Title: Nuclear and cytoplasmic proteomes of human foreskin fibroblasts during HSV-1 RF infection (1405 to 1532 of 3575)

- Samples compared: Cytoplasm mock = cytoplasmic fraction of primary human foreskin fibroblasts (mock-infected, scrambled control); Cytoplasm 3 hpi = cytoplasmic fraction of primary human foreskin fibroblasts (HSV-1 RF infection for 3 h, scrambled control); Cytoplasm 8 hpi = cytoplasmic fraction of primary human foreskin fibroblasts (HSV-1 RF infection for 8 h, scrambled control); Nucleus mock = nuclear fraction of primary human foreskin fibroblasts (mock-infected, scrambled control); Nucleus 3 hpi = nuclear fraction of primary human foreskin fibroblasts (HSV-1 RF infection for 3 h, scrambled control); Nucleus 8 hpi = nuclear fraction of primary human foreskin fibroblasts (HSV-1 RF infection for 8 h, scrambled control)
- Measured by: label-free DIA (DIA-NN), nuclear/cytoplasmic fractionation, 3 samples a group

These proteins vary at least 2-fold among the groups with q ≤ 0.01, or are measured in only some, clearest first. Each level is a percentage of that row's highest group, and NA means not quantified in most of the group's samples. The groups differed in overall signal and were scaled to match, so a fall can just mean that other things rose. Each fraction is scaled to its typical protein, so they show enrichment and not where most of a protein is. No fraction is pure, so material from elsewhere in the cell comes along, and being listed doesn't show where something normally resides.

Peptidylprolyl isomerase domain and WD repeat-containing protein 1 (PPWD1): Cytoplasm mock = 22, Cytoplasm 3 hpi = 25, Cytoplasm 8 hpi = 29, Nucleus mock = 100, Nucleus 3 hpi = 95, Nucleus 8 hpi = 55; Kinesin light chain 1 (KLC1): Cytoplasm mock = 89, Cytoplasm 3 hpi = 100, Cytoplasm 8 hpi = 82, Nucleus mock = 25, Nucleus 3 hpi = 23, Nucleus 8 hpi = 22; Ras-related protein Rab-10 (RAB10): Cytoplasm mock = 98, Cytoplasm 3 hpi = 95, Cytoplasm 8 hpi = 100, Nucleus mock = 24, Nucleus 3 hpi = 22, Nucleus 8 hpi = 25; Delta-1-pyrroline-5-carboxylate dehydrogenase, mitochondrial (ALDH4A1): Cytoplasm mock = 93, Cytoplasm 3 hpi = 97, Cytoplasm 8 hpi = 100, Nucleus mock = 14, Nucleus 3 hpi = NA, Nucleus 8 hpi = NA; U3 small nucleolar RNA-associated protein 6 homolog (UTP6): Cytoplasm mock = 14, Cytoplasm 3 hpi = NA, Cytoplasm 8 hpi = 38, Nucleus mock = 85, Nucleus 3 hpi = 85, Nucleus 8 hpi = 100; Monoglyceride lipase (MGLL): Cytoplasm mock = 100, Cytoplasm 3 hpi = 74, Cytoplasm 8 hpi = 98, Nucleus mock = 13, Nucleus 3 hpi = 13, Nucleus 8 hpi = 13; RNA-binding protein 25 (RBM25): Cytoplasm mock = 25, Cytoplasm 3 hpi = 30, Cytoplasm 8 hpi = 32, Nucleus mock = 100, Nucleus 3 hpi = 94, Nucleus 8 hpi = 58; Ubiquitin-fold modifier 1 (UFM1): Cytoplasm mock = 79, Cytoplasm 3 hpi = 100, Cytoplasm 8 hpi = 81, Nucleus mock = 18, Nucleus 3 hpi = 26, Nucleus 8 hpi = 29; Lipoma-preferred partner (LPP): Cytoplasm mock = 94, Cytoplasm 3 hpi = 100, Cytoplasm 8 hpi = 94, Nucleus mock = 19, Nucleus 3 hpi = 16, Nucleus 8 hpi = 23; Drebrin-like protein (DBNL): Cytoplasm mock = 93, Cytoplasm 3 hpi = 100, Cytoplasm 8 hpi = 88, Nucleus mock = 23, Nucleus 3 hpi = 28, Nucleus 8 hpi = 34; Protein RCC2 (RCC2): Cytoplasm mock = 92, Cytoplasm 3 hpi = 93, Cytoplasm 8 hpi = 100, Nucleus mock = 6, Nucleus 3 hpi = 12, Nucleus 8 hpi = 13; Talin-1 (TLN1): Cytoplasm mock = 100, Cytoplasm 3 hpi = 100, Cytoplasm 8 hpi = 98, Nucleus mock = 26, Nucleus 3 hpi = 32, Nucleus 8 hpi = 40.
WD repeat-containing protein 3 (WDR3): Cytoplasm mock = NA, Cytoplasm 3 hpi = 7, Cytoplasm 8 hpi = 5, Nucleus mock = 84, Nucleus 3 hpi = 100, Nucleus 8 hpi = 96; AT-rich interactive domain-containing protein 1B (ARID1B): Cytoplasm mock = NA, Cytoplasm 3 hpi = NA, Cytoplasm 8 hpi = 15, Nucleus mock = 100, Nucleus 3 hpi = 99, Nucleus 8 hpi = 51; Protein phosphatase 3 catalytic subunit alpha (PPP3CA): Cytoplasm mock = 92, Cytoplasm 3 hpi = 100, Cytoplasm 8 hpi = 91, Nucleus mock = 28, Nucleus 3 hpi = 27, Nucleus 8 hpi = 36; Retrotransposon Gag-like protein 8C (RTL8C): Cytoplasm mock = 100, Cytoplasm 3 hpi = 76, Cytoplasm 8 hpi = 46, Nucleus mock = 12, Nucleus 3 hpi = NA, Nucleus 8 hpi = NA; Lupus La protein (SSB): Cytoplasm mock = 82, Cytoplasm 3 hpi = 100, Cytoplasm 8 hpi = 83, Nucleus mock = 28, Nucleus 3 hpi = 18, Nucleus 8 hpi = 20; RuvB-like 2 (RUVBL2): Cytoplasm mock = 28, Cytoplasm 3 hpi = 31, Cytoplasm 8 hpi = 35, Nucleus mock = 100, Nucleus 3 hpi = 100, Nucleus 8 hpi = 46; Cyclin-dependent kinase 2 (CDK2): Cytoplasm mock = 100, Cytoplasm 3 hpi = 98, Cytoplasm 8 hpi = 89, Nucleus mock = 12, Nucleus 3 hpi = 11, Nucleus 8 hpi = NA; Cathepsin Z (CTSZ): Cytoplasm mock = 100, Cytoplasm 3 hpi = 96, Cytoplasm 8 hpi = 92, Nucleus mock = NA, Nucleus 3 hpi = NA, Nucleus 8 hpi = 9; Erbin (ERBIN): Cytoplasm mock = 40, Cytoplasm 3 hpi = 41, Cytoplasm 8 hpi = 20, Nucleus mock = 100, Nucleus 3 hpi = 78, Nucleus 8 hpi = 43; EMILIN-1 (EMILIN1): Cytoplasm mock = 38, Cytoplasm 3 hpi = 15, Cytoplasm 8 hpi = NA, Nucleus mock = 100, Nucleus 3 hpi = 36, Nucleus 8 hpi = 16; Phosphatidylinositol-3-phosphatase SAC1 (SACM1L): Cytoplasm mock = 95, Cytoplasm 3 hpi = 91, Cytoplasm 8 hpi = 100, Nucleus mock = 23, Nucleus 3 hpi = 16, Nucleus 8 hpi = 22; Eukaryotic initiation factor 4A-II (EIF4A2): Cytoplasm mock = 89, Cytoplasm 3 hpi = 96, Cytoplasm 8 hpi = 100, Nucleus mock = 13, Nucleus 3 hpi = 12, Nucleus 8 hpi = 12.
Nucleosome assembly protein 1-like 4 (NAP1L4): Cytoplasm mock = 97, Cytoplasm 3 hpi = 96, Cytoplasm 8 hpi = 100, Nucleus mock = 23, Nucleus 3 hpi = 25, Nucleus 8 hpi = 27; RNA-binding protein 26 (RBM26): Cytoplasm mock = 17, Cytoplasm 3 hpi = 20, Cytoplasm 8 hpi = 19, Nucleus mock = 100, Nucleus 3 hpi = 51, Nucleus 8 hpi = 13; Mitochondrial ubiquitin ligase activator of NFKB 1 (MUL1): Cytoplasm mock = 22, Cytoplasm 3 hpi = 20, Cytoplasm 8 hpi = NA, Nucleus mock = 100, Nucleus 3 hpi = 85, Nucleus 8 hpi = 99; PR domain zinc finger protein 10 (PRDM10): Cytoplasm mock = NA, Cytoplasm 3 hpi = 100, Cytoplasm 8 hpi = NA, Nucleus mock = 12, Nucleus 3 hpi = 16, Nucleus 8 hpi = 8; Endothelin-converting enzyme 1 (ECE1): Cytoplasm mock = 100, Cytoplasm 3 hpi = 90, Cytoplasm 8 hpi = 89, Nucleus mock = 29, Nucleus 3 hpi = 22, Nucleus 8 hpi = 24; Anaphase-promoting complex subunit 4 (ANAPC4): Cytoplasm mock = 19, Cytoplasm 3 hpi = 19, Cytoplasm 8 hpi = 25, Nucleus mock = 93, Nucleus 3 hpi = 100, Nucleus 8 hpi = 54; Eukaryotic translation initiation factor 1b (EIF1B/EIF1): Cytoplasm mock = 60, Cytoplasm 3 hpi = 100, Cytoplasm 8 hpi = 53, Nucleus mock = 20, Nucleus 3 hpi = 8, Nucleus 8 hpi = 21; Plastin-3 (PLS3): Cytoplasm mock = 100, Cytoplasm 3 hpi = 93, Cytoplasm 8 hpi = 95, Nucleus mock = 25, Nucleus 3 hpi = 32, Nucleus 8 hpi = 48; Succinate--CoA ligase [GDP-forming] subunit beta, mitochondrial (SUCLG2): Cytoplasm mock = 93, Cytoplasm 3 hpi = 100, Cytoplasm 8 hpi = 93, Nucleus mock = 21, Nucleus 3 hpi = 24, Nucleus 8 hpi = 19; Protein LYRIC (MTDH): Cytoplasm mock = 80, Cytoplasm 3 hpi = 100, Cytoplasm 8 hpi = 81, Nucleus mock = 35, Nucleus 3 hpi = 17, Nucleus 8 hpi = 48; T-complex protein 1 subunit epsilon (CCT5): Cytoplasm mock = 97, Cytoplasm 3 hpi = 100, Cytoplasm 8 hpi = 100, Nucleus mock = 35, Nucleus 3 hpi = 33, Nucleus 8 hpi = 23; Biorientation of chromosomes in cell division protein 1-like 1 (BOD1L1): Cytoplasm mock = 15, Cytoplasm 3 hpi = 9, Cytoplasm 8 hpi = 20, Nucleus mock = 91, Nucleus 3 hpi = 100, Nucleus 8 hpi = 32.
5'-AMP-activated protein kinase catalytic subunit alpha-1 (PRKAA1): Cytoplasm mock = 100, Cytoplasm 3 hpi = 87, Cytoplasm 8 hpi = 98, Nucleus mock = 15, Nucleus 3 hpi = 19, Nucleus 8 hpi = 17; Laminin subunit gamma-1 (LAMC1): Cytoplasm mock = 100, Cytoplasm 3 hpi = 86, Cytoplasm 8 hpi = 67, Nucleus mock = 21, Nucleus 3 hpi = 18, Nucleus 8 hpi = 19; Programmed cell death protein 10 (PDCD10): Cytoplasm mock = 100, Cytoplasm 3 hpi = 96, Cytoplasm 8 hpi = 100, Nucleus mock = 15, Nucleus 3 hpi = 13, Nucleus 8 hpi = 22; Microtubule-associated protein 1B (MAP1B): Cytoplasm mock = 85, Cytoplasm 3 hpi = 100, Cytoplasm 8 hpi = 76, Nucleus mock = 27, Nucleus 3 hpi = 15, Nucleus 8 hpi = 31; Pre-mRNA-processing factor 40 homolog A (PRPF40A): Cytoplasm mock = 25, Cytoplasm 3 hpi = 29, Cytoplasm 8 hpi = 32, Nucleus mock = 100, Nucleus 3 hpi = 86, Nucleus 8 hpi = 59; ADP-ribosylation factor GTPase-activating protein 1 (ARFGAP1): Cytoplasm mock = 92, Cytoplasm 3 hpi = 100, Cytoplasm 8 hpi = 88, Nucleus mock = 13, Nucleus 3 hpi = NA, Nucleus 8 hpi = NA; Nucleoporin NDC1 (NDC1): Cytoplasm mock = 10, Cytoplasm 3 hpi = NA, Cytoplasm 8 hpi = NA, Nucleus mock = 77, Nucleus 3 hpi = 94, Nucleus 8 hpi = 100; Golgin subfamily A member 2 (GOLGA2): Cytoplasm mock = 24, Cytoplasm 3 hpi = 25, Cytoplasm 8 hpi = 25, Nucleus mock = 100, Nucleus 3 hpi = 66, Nucleus 8 hpi = 57; EH domain-containing protein 4 (EHD4): Cytoplasm mock = 98, Cytoplasm 3 hpi = 95, Cytoplasm 8 hpi = 100, Nucleus mock = 22, Nucleus 3 hpi = 25, Nucleus 8 hpi = 30; DNA-directed RNA polymerase I subunit RPA2 (POLR1B): Cytoplasm mock = NA, Cytoplasm 3 hpi = NA, Cytoplasm 8 hpi = 17, Nucleus mock = 86, Nucleus 3 hpi = 100, Nucleus 8 hpi = 76; Exostosin-like 2 (EXTL2): Cytoplasm mock = 21, Cytoplasm 3 hpi = 21, Cytoplasm 8 hpi = 28, Nucleus mock = 91, Nucleus 3 hpi = 100, Nucleus 8 hpi = 90; Signal transducer and activator of transcription 6 (STAT6): Cytoplasm mock = 94, Cytoplasm 3 hpi = 85, Cytoplasm 8 hpi = 100, Nucleus mock = NA, Nucleus 3 hpi = NA, Nucleus 8 hpi = 18.
UDP-N-acetylhexosamine pyrophosphorylase (UAP1): Cytoplasm mock = 100, Cytoplasm 3 hpi = 96, Cytoplasm 8 hpi = 91, Nucleus mock = 16, Nucleus 3 hpi = NA, Nucleus 8 hpi = NA; Ribitol 5-phosphate transferase FKRP (FKRP): Cytoplasm mock = 13, Cytoplasm 3 hpi = 15, Cytoplasm 8 hpi = NA, Nucleus mock = 66, Nucleus 3 hpi = 72, Nucleus 8 hpi = 100; Nucleolar pre-ribosomal-associated protein 1 (URB1): Cytoplasm mock = 13, Cytoplasm 3 hpi = NA, Cytoplasm 8 hpi = NA, Nucleus mock = 96, Nucleus 3 hpi = 100, Nucleus 8 hpi = 90; Protein disulfide-isomerase A5 (PDIA5): Cytoplasm mock = 91, Cytoplasm 3 hpi = 97, Cytoplasm 8 hpi = 100, Nucleus mock = 18, Nucleus 3 hpi = 18, Nucleus 8 hpi = 30; Lysosomal acid glucosylceramidase (GBA1): Cytoplasm mock = 100, Cytoplasm 3 hpi = 89, Cytoplasm 8 hpi = 97, Nucleus mock = 24, Nucleus 3 hpi = 11, Nucleus 8 hpi = 18; Midasin (MDN1): Cytoplasm mock = 7, Cytoplasm 3 hpi = NA, Cytoplasm 8 hpi = 11, Nucleus mock = 90, Nucleus 3 hpi = 100, Nucleus 8 hpi = 66; 2-hydroxyacyl-CoA lyase 2 (ILVBL): Cytoplasm mock = 95, Cytoplasm 3 hpi = 97, Cytoplasm 8 hpi = 100, Nucleus mock = 20, Nucleus 3 hpi = 13, Nucleus 8 hpi = 18; Glycosaminoglycan xylosylkinase (FAM20B): Cytoplasm mock = 26, Cytoplasm 3 hpi = 23, Cytoplasm 8 hpi = 26, Nucleus mock = 100, Nucleus 3 hpi = 83, Nucleus 8 hpi = 82; 7SK snRNA methylphosphate capping enzyme (MEPCE): Cytoplasm mock = 20, Cytoplasm 3 hpi = 20, Cytoplasm 8 hpi = 25, Nucleus mock = 100, Nucleus 3 hpi = 96, Nucleus 8 hpi = 37; Golgi resident protein GCP60 (ACBD3): Cytoplasm mock = 87, Cytoplasm 3 hpi = 100, Cytoplasm 8 hpi = 89, Nucleus mock = 22, Nucleus 3 hpi = 19, Nucleus 8 hpi = 23; Type 1 phosphatidylinositol 4,5-bisphosphate 4-phosphatase (PIP4P1): Cytoplasm mock = 23, Cytoplasm 3 hpi = 27, Cytoplasm 8 hpi = 22, Nucleus mock = 100, Nucleus 3 hpi = 87, Nucleus 8 hpi = 100; Glycogen [starch] synthase, muscle (GYS1): Cytoplasm mock = 91, Cytoplasm 3 hpi = 92, Cytoplasm 8 hpi = 100, Nucleus mock = 19, Nucleus 3 hpi = 22, Nucleus 8 hpi = 24.
Vesicle-trafficking protein SEC22b (SEC22B): Cytoplasm mock = 100, Cytoplasm 3 hpi = 94, Cytoplasm 8 hpi = 100, Nucleus mock = 31, Nucleus 3 hpi = 22, Nucleus 8 hpi = 26; Reticulophagy regulator 3 (RETREG3): Cytoplasm mock = 88, Cytoplasm 3 hpi = 92, Cytoplasm 8 hpi = 100, Nucleus mock = 19, Nucleus 3 hpi = NA, Nucleus 8 hpi = NA; Aconitate hydratase, mitochondrial (ACO2): Cytoplasm mock = 96, Cytoplasm 3 hpi = 100, Cytoplasm 8 hpi = 100, Nucleus mock = 22, Nucleus 3 hpi = 17, Nucleus 8 hpi = 24; Fibulin-2 (FBLN2): Cytoplasm mock = 22, Cytoplasm 3 hpi = 9, Cytoplasm 8 hpi = NA, Nucleus mock = 47, Nucleus 3 hpi = 55, Nucleus 8 hpi = 100; ADP-ribosylation factor 1 (ARF1): Cytoplasm mock = 94, Cytoplasm 3 hpi = 64, Cytoplasm 8 hpi = 100, Nucleus mock = 17, Nucleus 3 hpi = 24, Nucleus 8 hpi = 24; Programmed cell death 6-interacting protein (PDCD6IP): Cytoplasm mock = 95, Cytoplasm 3 hpi = 100, Cytoplasm 8 hpi = 88, Nucleus mock = 28, Nucleus 3 hpi = 19, Nucleus 8 hpi = 29; Succinyl-CoA:3-ketoacid coenzyme A transferase 1, mitochondrial (OXCT1): Cytoplasm mock = 93, Cytoplasm 3 hpi = 95, Cytoplasm 8 hpi = 100, Nucleus mock = 31, Nucleus 3 hpi = 16, Nucleus 8 hpi = 72; Myosin light polypeptide 6 (MYL6): Cytoplasm mock = 17, Cytoplasm 3 hpi = 19, Cytoplasm 8 hpi = 22, Nucleus mock = 100, Nucleus 3 hpi = 81, Nucleus 8 hpi = 33; Small ribosomal subunit protein uS2m (MRPS2): Cytoplasm mock = 92, Cytoplasm 3 hpi = 99, Cytoplasm 8 hpi = 100, Nucleus mock = 24, Nucleus 3 hpi = 18, Nucleus 8 hpi = 33; Protein-tyrosine sulfotransferase 2 (TPST2): Cytoplasm mock = 32, Cytoplasm 3 hpi = 23, Cytoplasm 8 hpi = 30, Nucleus mock = 100, Nucleus 3 hpi = 90, Nucleus 8 hpi = 81; Phospholipase D1 (PLD1): Cytoplasm mock = 23, Cytoplasm 3 hpi = 26, Cytoplasm 8 hpi = 30, Nucleus mock = 100, Nucleus 3 hpi = 96, Nucleus 8 hpi = 93; Epidermal growth factor receptor kinase substrate 8 (EPS8): Cytoplasm mock = 98, Cytoplasm 3 hpi = 100, Cytoplasm 8 hpi = 97, Nucleus mock = 7, Nucleus 3 hpi = NA, Nucleus 8 hpi = 25.
Small ribosomal subunit protein eS21 (RPS21): Cytoplasm mock = 100, Cytoplasm 3 hpi = 87, Cytoplasm 8 hpi = 95, Nucleus mock = 37, Nucleus 3 hpi = 24, Nucleus 8 hpi = 47; Calcium uniporter protein, mitochondrial (MCU): Cytoplasm mock = 25, Cytoplasm 3 hpi = 28, Cytoplasm 8 hpi = 26, Nucleus mock = 74, Nucleus 3 hpi = 82, Nucleus 8 hpi = 100; Transmembrane and ubiquitin-like domain-containing protein 1 (TMUB1): Cytoplasm mock = 18, Cytoplasm 3 hpi = 22, Cytoplasm 8 hpi = 25, Nucleus mock = 88, Nucleus 3 hpi = 60, Nucleus 8 hpi = 100; Angiomotin-like protein 2 (AMOTL2): Cytoplasm mock = 28, Cytoplasm 3 hpi = 20, Cytoplasm 8 hpi = 14, Nucleus mock = 100, Nucleus 3 hpi = 84, Nucleus 8 hpi = 87; Translocation protein SEC63 homolog (SEC63): Cytoplasm mock = 90, Cytoplasm 3 hpi = 93, Cytoplasm 8 hpi = 100, Nucleus mock = 29, Nucleus 3 hpi = 19, Nucleus 8 hpi = 26; EH domain-containing protein 3 (EHD3): Cytoplasm mock = 100, Cytoplasm 3 hpi = 99, Cytoplasm 8 hpi = 89, Nucleus mock = 19, Nucleus 3 hpi = 25, Nucleus 8 hpi = 28; COMM domain-containing protein 10 (COMMD10): Cytoplasm mock = 83, Cytoplasm 3 hpi = 86, Cytoplasm 8 hpi = 100, Nucleus mock = 14, Nucleus 3 hpi = NA, Nucleus 8 hpi = NA; Heterogeneous nuclear ribonucleoproteins A2/B1 (HNRNPA2B1): Cytoplasm mock = 29, Cytoplasm 3 hpi = 27, Cytoplasm 8 hpi = 29, Nucleus mock = 85, Nucleus 3 hpi = 95, Nucleus 8 hpi = 100; Axin interactor, dorsalization-associated protein (AIDA): Cytoplasm mock = 96, Cytoplasm 3 hpi = 100, Cytoplasm 8 hpi = 89, Nucleus mock = 13, Nucleus 3 hpi = NA, Nucleus 8 hpi = 28; Tropomodulin-3 (TMOD3): Cytoplasm mock = 16, Cytoplasm 3 hpi = 19, Cytoplasm 8 hpi = 19, Nucleus mock = 100, Nucleus 3 hpi = 54, Nucleus 8 hpi = 56; Intercellular adhesion molecule 1 (ICAM1): Cytoplasm mock = 14, Cytoplasm 3 hpi = 21, Cytoplasm 8 hpi = 23, Nucleus mock = 61, Nucleus 3 hpi = 41, Nucleus 8 hpi = 100; Nicotinate phosphoribosyltransferase (NAPRT): Cytoplasm mock = 90, Cytoplasm 3 hpi = 93, Cytoplasm 8 hpi = 100, Nucleus mock = 7, Nucleus 3 hpi = NA, Nucleus 8 hpi = NA.
Large ribosomal subunit protein mL49 (MRPL49): Cytoplasm mock = 75, Cytoplasm 3 hpi = 100, Cytoplasm 8 hpi = 90, Nucleus mock = 25, Nucleus 3 hpi = 21, Nucleus 8 hpi = 12; E1A-binding protein p400 (EP400): Cytoplasm mock = NA, Cytoplasm 3 hpi = NA, Cytoplasm 8 hpi = 19, Nucleus mock = 92, Nucleus 3 hpi = 100, Nucleus 8 hpi = 41; Cytoplasmic dynein 1 heavy chain 1 (DYNC1H1): Cytoplasm mock = 97, Cytoplasm 3 hpi = 94, Cytoplasm 8 hpi = 100, Nucleus mock = 25, Nucleus 3 hpi = 21, Nucleus 8 hpi = 32; Solute carrier family 2, facilitated glucose transporter member 1 (SLC2A1): Cytoplasm mock = 16, Cytoplasm 3 hpi = 15, Cytoplasm 8 hpi = 12, Nucleus mock = 66, Nucleus 3 hpi = 100, Nucleus 8 hpi = 80; Aldehyde dehydrogenase family 16 member A1 (ALDH16A1): Cytoplasm mock = 97, Cytoplasm 3 hpi = 93, Cytoplasm 8 hpi = 100, Nucleus mock = 16, Nucleus 3 hpi = 15, Nucleus 8 hpi = NA; Bifunctional glutamate/proline--tRNA ligase (EPRS1): Cytoplasm mock = 94, Cytoplasm 3 hpi = 96, Cytoplasm 8 hpi = 100, Nucleus mock = 32, Nucleus 3 hpi = 24, Nucleus 8 hpi = 30; Phosphoacetylglucosamine mutase (PGM3): Cytoplasm mock = 96, Cytoplasm 3 hpi = 95, Cytoplasm 8 hpi = 100, Nucleus mock = 13, Nucleus 3 hpi = 25, Nucleus 8 hpi = 19; Geranylgeranyl transferase type-1 subunit beta (PGGT1B): Cytoplasm mock = 15, Cytoplasm 3 hpi = 10, Cytoplasm 8 hpi = 13, Nucleus mock = 77, Nucleus 3 hpi = 44, Nucleus 8 hpi = 100; 14-3-3 protein eta (YWHAH): Cytoplasm mock = 100, Cytoplasm 3 hpi = 98, Cytoplasm 8 hpi = 98, Nucleus mock = 31, Nucleus 3 hpi = 26, Nucleus 8 hpi = 31; Nucleosome-remodeling factor subunit BPTF (BPTF): Cytoplasm mock = NA, Cytoplasm 3 hpi = NA, Cytoplasm 8 hpi = 14, Nucleus mock = 100, Nucleus 3 hpi = 93, Nucleus 8 hpi = 66; PDZ and LIM domain protein 4 (PDLIM4): Cytoplasm mock = 100, Cytoplasm 3 hpi = 99, Cytoplasm 8 hpi = 93, Nucleus mock = 20, Nucleus 3 hpi = 29, Nucleus 8 hpi = 28; Synaptobrevin homolog YKT6 (YKT6): Cytoplasm mock = 100, Cytoplasm 3 hpi = 99, Cytoplasm 8 hpi = 98, Nucleus mock = 22, Nucleus 3 hpi = 25, Nucleus 8 hpi = 21.
Rhomboid-related protein 4 (RHBDD1): Cytoplasm mock = 17, Cytoplasm 3 hpi = 15, Cytoplasm 8 hpi = 15, Nucleus mock = 80, Nucleus 3 hpi = 50, Nucleus 8 hpi = 100; ATP synthase peripheral stalk subunit b, mitochondrial (ATP5PB): Cytoplasm mock = 100, Cytoplasm 3 hpi = 91, Cytoplasm 8 hpi = 88, Nucleus mock = 14, Nucleus 3 hpi = 15, Nucleus 8 hpi = 15; Protein-L-isoaspartate(D-aspartate) O-methyltransferase (PCMT1): Cytoplasm mock = 99, Cytoplasm 3 hpi = 100, Cytoplasm 8 hpi = 97, Nucleus mock = 24, Nucleus 3 hpi = 22, Nucleus 8 hpi = 29; NADPH--cytochrome P450 reductase (POR): Cytoplasm mock = 91, Cytoplasm 3 hpi = 89, Cytoplasm 8 hpi = 100, Nucleus mock = 23, Nucleus 3 hpi = 20, Nucleus 8 hpi = 32; DNA-dependent protein kinase catalytic subunit (PRKDC): Cytoplasm mock = 96, Cytoplasm 3 hpi = 94, Cytoplasm 8 hpi = 100, Nucleus mock = 25, Nucleus 3 hpi = 20, Nucleus 8 hpi = 28; Tyrosine-protein kinase Fyn (FYN): Cytoplasm mock = 17, Cytoplasm 3 hpi = 13, Cytoplasm 8 hpi = NA, Nucleus mock = 100, Nucleus 3 hpi = 88, Nucleus 8 hpi = 90; Alpha-crystallin B chain (CRYAB): Cytoplasm mock = 93, Cytoplasm 3 hpi = 100, Cytoplasm 8 hpi = 80, Nucleus mock = 19, Nucleus 3 hpi = 22, Nucleus 8 hpi = 63; [F-actin]-monooxygenase MICAL1 (MICAL1): Cytoplasm mock = 99, Cytoplasm 3 hpi = 93, Cytoplasm 8 hpi = 100, Nucleus mock = NA, Nucleus 3 hpi = 21, Nucleus 8 hpi = NA; Chromodomain-helicase-DNA-binding protein 3 (CHD3): Cytoplasm mock = 14, Cytoplasm 3 hpi = 27, Cytoplasm 8 hpi = 17, Nucleus mock = 100, Nucleus 3 hpi = 88, Nucleus 8 hpi = 48; Histone chaperone ASF1A (ASF1A): Cytoplasm mock = 19, Cytoplasm 3 hpi = 20, Cytoplasm 8 hpi = 23, Nucleus mock = 100, Nucleus 3 hpi = 94, Nucleus 8 hpi = 56; Acyl-coenzyme A thioesterase 2, mitochondrial (ACOT2/ACOT1): Cytoplasm mock = 95, Cytoplasm 3 hpi = 95, Cytoplasm 8 hpi = 100, Nucleus mock = 24, Nucleus 3 hpi = 27, Nucleus 8 hpi = 32; Oxysterol-binding protein 1 (OSBP): Cytoplasm mock = 91, Cytoplasm 3 hpi = 100, Cytoplasm 8 hpi = 94, Nucleus mock = 26, Nucleus 3 hpi = 23, Nucleus 8 hpi = 18.
Sequestosome-1 (SQSTM1): Cytoplasm mock = 29, Cytoplasm 3 hpi = 29, Cytoplasm 8 hpi = 24, Nucleus mock = 100, Nucleus 3 hpi = 86, Nucleus 8 hpi = 88; Putative heat shock protein HSP 90-beta 4 (HSP90AB4P): Cytoplasm mock = 63, Cytoplasm 3 hpi = 100, Cytoplasm 8 hpi = 84, Nucleus mock = 14, Nucleus 3 hpi = 19, Nucleus 8 hpi = NA; Myelin expression factor 2 (MYEF2): Cytoplasm mock = NA, Cytoplasm 3 hpi = NA, Cytoplasm 8 hpi = 16, Nucleus mock = 100, Nucleus 3 hpi = 90, Nucleus 8 hpi = 93; Epidermal growth factor receptor kinase substrate 8-like protein 2 (EPS8L2): Cytoplasm mock = 97, Cytoplasm 3 hpi = 100, Cytoplasm 8 hpi = 99, Nucleus mock = NA, Nucleus 3 hpi = 18, Nucleus 8 hpi = NA; ATP synthase F(1) complex subunit beta, mitochondrial (ATP5F1B): Cytoplasm mock = 100, Cytoplasm 3 hpi = 100, Cytoplasm 8 hpi = 99, Nucleus mock = 22, Nucleus 3 hpi = 13, Nucleus 8 hpi = 25; Eukaryotic translation initiation factor 2 subunit 3 (EIF2S3): Cytoplasm mock = 90, Cytoplasm 3 hpi = 92, Cytoplasm 8 hpi = 100, Nucleus mock = 36, Nucleus 3 hpi = 24, Nucleus 8 hpi = 46; Splicing factor, arginine/serine-rich 19 (SCAF1): Cytoplasm mock = NA, Cytoplasm 3 hpi = 12, Cytoplasm 8 hpi = 14, Nucleus mock = 100, Nucleus 3 hpi = 64, Nucleus 8 hpi = 36; Galactosylgalactosylxylosylprotein 3-beta-glucuronosyltransferase 3 (B3GAT3): Cytoplasm mock = 32, Cytoplasm 3 hpi = 28, Cytoplasm 8 hpi = 27, Nucleus mock = 100, Nucleus 3 hpi = 100, Nucleus 8 hpi = 80; Heterogeneous nuclear ribonucleoprotein L-like (HNRNPLL): Cytoplasm mock = 30, Cytoplasm 3 hpi = 29, Cytoplasm 8 hpi = 32, Nucleus mock = 100, Nucleus 3 hpi = 92, Nucleus 8 hpi = 70; Adenylosuccinate synthetase isozyme 2 (ADSS2): Cytoplasm mock = 91, Cytoplasm 3 hpi = 96, Cytoplasm 8 hpi = 100, Nucleus mock = 21, Nucleus 3 hpi = 18, Nucleus 8 hpi = 40; Mitochondrial 10-formyltetrahydrofolate dehydrogenase (ALDH1L2): Cytoplasm mock = 100, Cytoplasm 3 hpi = 97, Cytoplasm 8 hpi = 100, Nucleus mock = 21, Nucleus 3 hpi = 16, Nucleus 8 hpi = 16; Hypoxia up-regulated protein 1 (HYOU1): Cytoplasm mock = 95, Cytoplasm 3 hpi = 100, Cytoplasm 8 hpi = 92, Nucleus mock = 11, Nucleus 3 hpi = 11, Nucleus 8 hpi = 14.
Ras-related protein Rab-2A (RAB2A): Cytoplasm mock = 94, Cytoplasm 3 hpi = 95, Cytoplasm 8 hpi = 100, Nucleus mock = 26, Nucleus 3 hpi = 23, Nucleus 8 hpi = 25; Guanine nucleotide-binding protein G(q) subunit alpha (GNAQ): Cytoplasm mock = 27, Cytoplasm 3 hpi = 30, Cytoplasm 8 hpi = 28, Nucleus mock = 92, Nucleus 3 hpi = 84, Nucleus 8 hpi = 100; Claudin domain-containing protein 1 (CLDND1): Cytoplasm mock = NA, Cytoplasm 3 hpi = 20, Cytoplasm 8 hpi = 6, Nucleus mock = 84, Nucleus 3 hpi = 78, Nucleus 8 hpi = 100; Chitobiosyldiphosphodolichol beta-mannosyltransferase (ALG1): Cytoplasm mock = 92, Cytoplasm 3 hpi = 94, Cytoplasm 8 hpi = 100, Nucleus mock = 14, Nucleus 3 hpi = 29, Nucleus 8 hpi = NA; Ras-related protein Rab-3A (RAB3A): Cytoplasm mock = 100, Cytoplasm 3 hpi = 89, Cytoplasm 8 hpi = 97, Nucleus mock = 28, Nucleus 3 hpi = 22, Nucleus 8 hpi = 29; Zinc finger CCHC-type and RNA-binding motif-containing protein 1 (ZCRB1): Cytoplasm mock = 14, Cytoplasm 3 hpi = 20, Cytoplasm 8 hpi = NA, Nucleus mock = 100, Nucleus 3 hpi = 98, Nucleus 8 hpi = 42; Endoglin (ENG): Cytoplasm mock = 100, Cytoplasm 3 hpi = 95, Cytoplasm 8 hpi = 77, Nucleus mock = 32, Nucleus 3 hpi = 21, Nucleus 8 hpi = 25; Dehydrogenase/reductase SDR family member 7B (DHRS7B): Cytoplasm mock = 21, Cytoplasm 3 hpi = 22, Cytoplasm 8 hpi = 29, Nucleus mock = 85, Nucleus 3 hpi = 83, Nucleus 8 hpi = 100.